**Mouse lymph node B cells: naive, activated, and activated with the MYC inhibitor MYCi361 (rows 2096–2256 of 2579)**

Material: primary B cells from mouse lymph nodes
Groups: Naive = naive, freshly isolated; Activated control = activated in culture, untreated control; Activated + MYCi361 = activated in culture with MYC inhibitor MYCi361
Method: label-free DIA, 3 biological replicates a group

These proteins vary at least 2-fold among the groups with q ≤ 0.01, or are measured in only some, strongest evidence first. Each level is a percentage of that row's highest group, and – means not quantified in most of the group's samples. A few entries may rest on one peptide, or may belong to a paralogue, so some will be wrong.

| Symbol | Protein | Naive | Activated control | Activated + MYCi361 |
| --- | --- | --- | --- | --- |
| Nufip1 | FMR1-interacting protein NUFIP1 | 33 | 100 | 50 |
| Q5XFZ0 | UPF0711 protein C18orf21 homolog | 33 | 100 | 77 |
| Rasgef1b | Ras-GEF domain-containing family member 1B | 31 | 100 | 93 |
| Irf9 | Interferon regulatory factor 9 | 100 | 43 | 49 |
| Cdk13 | Cyclin-dependent kinase 13 | 89 | 100 | 30 |
| Arf2 | ADP-ribosylation factor 2 | 34 | 68 | 100 |
| Shoc2 | Leucine-rich repeat protein SHOC-2 | 100 | 45 | 58 |
| Nadk2 | NAD kinase 2, mitochondrial | 100 | 42 | 57 |
| Sting1 | Stimulator of interferon genes protein | 100 | 50 | 61 |
| Epn1 | Epsin-1 | 100 | 46 | 72 |
| Dph2 | 2-(3-amino-3-carboxypropyl)histidine synthase subunit 2 | 45 | 100 | 76 |
| Mrps28 | Small ribosomal subunit protein bS1m | 47 | 100 | 77 |
| Ddx20 | Probable ATP-dependent RNA helicase DDX20 | 49 | 100 | 61 |
| Nrbf2 | Nuclear receptor-binding factor 2 | 40 | 89 | 100 |
| RtcA | RNA 3'-terminal phosphate cyclase | 100 | 47 | 55 |
| Nfyc | Nuclear transcription factor Y subunit gamma | 100 | 43 | 77 |
| Cd36 | Platelet glycoprotein 4 | 100 | 33 | 54 |
| Parp3 | Protein mono-ADP-ribosyltransferase PARP3 | 100 | 43 | 57 |
| Nup133 | Nuclear pore complex protein Nup133 | 43 | 100 | 59 |
| Chordc1 | Cysteine and histidine-rich domain-containing protein 1 | 49 | 100 | 96 |
| Txn | Thioredoxin | 49 | 100 | 82 |
| Tmppe | D3Transmembrane protein with metallophosphoesterase domain | 100 | 43 | 41 |
| Hide1 | Protein HIDE1 | 100 | 36 | 57 |
| Ranbp1 | Ran-specific GTPase-activating protein | 49 | 100 | 80 |
| Zdbf2 | DBF4-type zinc finger-containing protein 2 homolog | 100 | 38 | – |
| Wdr45b | WD repeat domain phosphoinositide-interacting protein 3 | 46 | 79 | 100 |
| Bcl2 | Apoptosis regulator Bcl-2 | 100 | 37 | 62 |
| Camkk2 | Calcium/calmodulin-dependent protein kinase kinase 2 | 100 | 47 | 34 |
| Hps5 | BLOC-2 complex member HPS5 | 100 | 32 | 48 |
| Hmces | Abasic site processing protein HMCES | 100 | 33 | 34 |
| Tpd52 | Tumor protein D52 | 100 | 45 | 56 |
| Gxylt1 | Glucoside xylosyltransferase 1 | 100 | 42 | 34 |
| H6pd | GDH/6PGL endoplasmic bifunctional protein | 100 | 37 | 68 |
| Abracl | Costars family protein ABRACL | 38 | 100 | 100 |
| Actr5 | Actin-related protein 5 | 100 | 44 | 54 |
| Myl12a | Q6Myosin, light chain 12A, regulatory, non-sarcomeric | 49 | 100 | 96 |
| Tcirg1 | Q91V-type proton ATPase subunit a | 100 | 47 | 68 |
| Dapp1 | Dual adapter for phosphotyrosine and 3-phosphotyrosine and 3-phosphoinositide | 100 | 49 | 48 |
| Arpc3 | Actin-related protein 2/3 complex subunit 3 | 100 | 48 | 59 |
| Acd | Adrenocortical dysplasia protein | 100 | 34 | 39 |
| Ap1s2 | AP-1 complex subunit sigma-2 | 100 | 39 | 83 |
| Clptm1 | Putative lipid scramblase CLPTM1 | 50 | 100 | 85 |
| Klf13 | Krueppel-like factor 13 | 100 | 53 | 46 |
| Npc1 | NPC intracellular cholesterol transporter 1 | 100 | 43 | 60 |
| Echdc1 | Ethylmalonyl-CoA decarboxylase | 38 | 100 | 68 |
| Ambra1 | Activating molecule in BECN1-regulated autophagy protein 1 | 46 | 100 | 61 |
| Gimap6 | GTPase IMAP family member 6 | 100 | 93 | 33 |
| Ep400 | E1A-binding protein p400 | 100 | 48 | 58 |
| Rpl38 | Large ribosomal subunit protein eL38 | 32 | 100 | 64 |
| Trim24 | Transcription intermediary factor 1-alpha | 100 | 36 | 44 |
| Paip1 | Polyadenylate-binding protein-interacting protein 1 | 43 | 100 | 79 |
| Cdk17 | Cyclin-dependent kinase 17 | 50 | 100 | 82 |
| Psmc5 | 26S proteasome regulatory subunit 8 | 47 | 100 | 71 |
| Hdac6 | Protein deacetylase HDAC6 | 46 | 100 | 87 |
| Smad1 | Mothers against decapentaplegic homolog 1 | 38 | 100 | 67 |
| Twf1 | Twinfilin-1 | 47 | 100 | 94 |
| Eaf1 | ELL-associated factor 1 | 33 | 100 | 87 |
| Micos13 | MICOS complex subunit MIC13 | 100 | 38 | 35 |
| Cbr4 | 3-oxoacyl-[acyl-carrier-protein] reductase | 100 | 37 | 57 |
| Sema4b | Semaphorin-4B | 31 | 100 | 42 |
| Pcif1 | mRNA (2'-O-methyladenosine-N(6)-)-methyltransferase | 100 | 48 | 75 |
| Capn1 | Calpain-1 catalytic subunit | 100 | 49 | 72 |
| Cnpy4 | Protein canopy homolog 4 | 100 | 46 | 44 |
| Rmc1 | Regulator of MON1-CCZ1 complex | 100 | 49 | 67 |
| Sfxn3 | Sideroflexin-3 | 100 | 46 | 70 |
| Pam16 | Mitochondrial import inner membrane translocase subunit TIM16 | 40 | 100 | 85 |
| Tmed10 | Transmembrane emp24 domain-containing protein 10 | 97 | 100 | 48 |
| Acox3 | Peroxisomal acyl-coenzyme A oxidase 3 | 100 | 47 | 68 |
| Clk1 | Dual specificity protein kinase CLK1 | 31 | 100 | 49 |
| Afg2b | ATPase family gene 2 protein homolog B | 45 | 100 | 75 |
| Apip | Methylthioribulose-1-phosphate dehydratase | 100 | 48 | 65 |
| Crip1 | Cysteine-rich protein 1 | 100 | 43 | 80 |
| Aff1 | AF4/FMR2 family member 1 | 100 | 31 | – |
| Fyco1 | FYVE and coiled-coil domain-containing protein 1 | 100 | 32 | 50 |
| D17h6s53e | Uncharacterized protein C6orf47 homolog | 38 | 100 | 72 |
| Eif1b | Eukaryotic translation initiation factor 1b | 100 | 50 | 42 |
| Kdm5a | Lysine-specific demethylase 5A | 100 | 48 | 57 |
| Gdi1 | Rab GDP dissociation inhibitor alpha | 100 | 47 | 72 |
| Mia2 | Melanoma inhibitory activity protein 2 | 36 | 82 | 100 |
| Ntmt1 | N-terminal Xaa-Pro-Lys N-methyltransferase 1 | 46 | 100 | 75 |
| Chm | Rab proteins geranylgeranyltransferase component A 1 | 100 | 53 | 46 |
| Tmx4 | Thioredoxin-related transmembrane protein 4 | 100 | 45 | 70 |
| Pfkm | ATP-dependent 6-phosphofructokinase, muscle type | – | 41 | 100 |
| Arhgef1 | Rho guanine nucleotide exchange factor 1 | 100 | 50 | 70 |
| Ppef2 | Serine/threonine-protein phosphatase with EF-hands 2 | – | 100 | 42 |
| Pitpnc1 | Cytoplasmic phosphatidylinositol transfer protein 1 | 100 | – | 31 |
| Cdkn2aip | CDKN2A-interacting protein | 100 | 46 | 67 |
| Dctn6 | Dynactin subunit 6 | 46 | 100 | 79 |
| Dhdh | Trans-1,2-dihydrobenzene-1,2-diol dehydrogenase | 100 | 40 | 73 |
| Bcdin3d | RNA 5'-monophosphate methyltransferase | 100 | 33 | – |
| Metap2 | Methionine aminopeptidase 2 | 44 | 100 | 66 |
| Baz2b | Bromodomain adjacent to zinc finger domain protein 2B | 100 | 57 | 37 |
| Actg1 | Actin, cytoplasmic 2 | 100 | 59 | 49 |
| Pot1 | Protection of telomeres protein 1 | 100 | 38 | 39 |
| Zftraf1 | Zinc finger TRAF-type-containing protein 1 | 100 | 41 | 42 |
| Znf787 | Zinc finger protein 787 | 100 | 38 | 40 |
| Eif2b4 | Translation initiation factor eIF2B subunit delta | 47 | 100 | 77 |
| Lrrc40 | Leucine-rich repeat-containing protein 40 | 40 | 100 | 76 |
| Afg3l1 | Mitochondrial inner membrane m-AAA protease component AFG3L1 | 34 | 100 | 52 |
| Atl3 | Atlastin-3 | 49 | 74 | 100 |
| Endog | Endonuclease G, mitochondrial | 100 | 50 | 54 |
| Lsm6 | U6 snRNA-associated Sm-like protein LSm6 | 100 | 45 | 60 |
| Gm12250 | Interferon-gamma-inducible GTPase 10 | 100 | 39 | 49 |
| Tsr2 | Pre-rRNA-processing protein TSR2 homolog | 47 | 100 | 88 |
| Lgals8 | Galectin-8 | 100 | 41 | 60 |
| Timmdc1 | Complex I assembly factor TIMMDC1, mitochondrial | 45 | 82 | 100 |
| Nabp2 | SOSS complex subunit B1 | 100 | 51 | 42 |
| Ddah2 | Putative hydrolase DDAH2 | 100 | 40 | 68 |
| Nup43 | Nucleoporin Nup43 | 47 | 100 | 75 |
| Birc2 | Baculoviral IAP repeat-containing protein 2 | 100 | 45 | 49 |
| Chd1 | Chromodomain-helicase-DNA-binding protein 1 | 43 | 88 | 100 |
| Gna11 | Guanine nucleotide-binding protein subunit alpha-11 | 37 | 100 | 78 |
| Mrpl37 | Large ribosomal subunit protein mL37 | 48 | 100 | 75 |
| Dpm3 | Dolichol-phosphate mannosyltransferase subunit 3 | 44 | 97 | 100 |
| Tmem214 | Transmembrane protein 214 | 43 | 100 | 84 |
| Nmnat3 | Nicotinamide/nicotinic acid mononucleotide adenylyltransferase 3 | 100 | 36 | 36 |
| Ptcd3 | Small ribosomal subunit protein mS39 | 48 | 100 | 86 |
| Pigb | GPI alpha-1,2-mannosyltransferase 3 | 100 | 43 | 38 |
| Hist1h2af | Histone H2A type 1-F | 100 | 47 | 63 |
| Atl2 | Atlastin-2 | 45 | 90 | 100 |
| Nfatc1 | Nuclear factor of activated T-cells, cytoplasmic 1 | 48 | 100 | 66 |
| Nipsnap2 | Protein NipSnap homolog 2 | 100 | 46 | 70 |
| Rtn4ip1 | NAD(P)H oxidoreductase RTN4IP1, mitochondrial | 100 | 54 | 44 |
| Fbxl22 | F-box and leucine-rich protein 22 | 38 | 100 | 97 |
| Tmem230 | Transmembrane protein 230 | 86 | 38 | 100 |
| H1-2 | Histone H1.2 | 100 | 44 | 67 |
| Mrpl22 | Large ribosomal subunit protein uL22m | 48 | 100 | 71 |
| Gatd1 | Glutamine amidotransferase-like class 1 domain-containing protein 1 | 100 | 50 | 63 |
| Ormdl1 | ORM1-like protein 1 | 37 | 80 | 100 |
| Mrps21 | Small ribosomal subunit protein bS21m | 43 | 100 | 65 |
| Asf1b | Histone chaperone ASF1B | – | 100 | 48 |
| Adi1 | Acireductone dioxygenase | 50 | 100 | 77 |
| Mrpl20 | Large ribosomal subunit protein bL20m | 38 | 100 | 60 |
| Rfk | Riboflavin kinase | 100 | 45 | 47 |
| Atp2a3 | Sarcoplasmic/endoplasmic reticulum calcium ATPase 3 | 100 | 50 | 68 |
| Hgh1 | Protein HGH1 homolog | 45 | 100 | 66 |
| Ebna1bp2 | Probable rRNA-processing protein EBP2 | 49 | 100 | 77 |
| B3gat3 | Galactosylgalactosylxylosylprotein 3-beta-glucuronosyltransferase 3 | 100 | 34 | 38 |
| Apob | Apolipoprotein B-100 | 49 | 100 | 97 |
| Arid3a | AT-rich interactive domain-containing protein 3A | 47 | 100 | 56 |
| Cd2 | T-cell surface antigen CD2 | 100 | 39 | 54 |
| Aldh1b1 | Aldehyde dehydrogenase X, mitochondrial | 100 | 50 | 76 |
| Gimap9 | GTPase IMAP family member 9 | 100 | 40 | 83 |
| Lcat | Phosphatidylcholine-sterol acyltransferase | 35 | – | 100 |
| Rfx5 | DNA-binding protein Rfx5 | 100 | 43 | 68 |
| Nbas | E9Neuroblastoma amplified sequence | 100 | 48 | 55 |
| Tbc1d9b | TBC1 domain family member 9B | 100 | 38 | 52 |
| Tut7 | Terminal uridylyltransferase 7 | 100 | 49 | 79 |
| Ddx51 | ATP-dependent RNA helicase DDX51 | 46 | 100 | 62 |
| Isg15 | Ubiquitin-like protein ISG15 | 100 | 37 | 51 |
| Rps6ka4 | Ribosomal protein S6 kinase alpha-4 | 100 | 48 | 56 |
| Tma16 | Translation machinery-associated protein 16 | 46 | 100 | 79 |
| Foxk1 | Forkhead box protein K1 | 100 | 49 | 65 |
| Mapkapk3 | MAP kinase-activated protein kinase 3 | 50 | 82 | 100 |
| Dek | Protein DEK | 100 | 49 | 65 |
| Vps13c | Intermembrane lipid transfer protein VPS13C | 100 | 49 | 64 |
| Ak6 | Adenylate kinase isoenzyme 6 | – | 100 | 32 |
| Gpatch8 | G patch domain-containing protein 8 | 100 | 47 | 53 |
| Nxn | Nucleoredoxin | 46 | 100 | 78 |
| Cep63 | Centrosomal protein of 63 kDa | 43 | 100 | 88 |
| Fmnl1 | Formin-like protein 1 | 100 | 49 | 64 |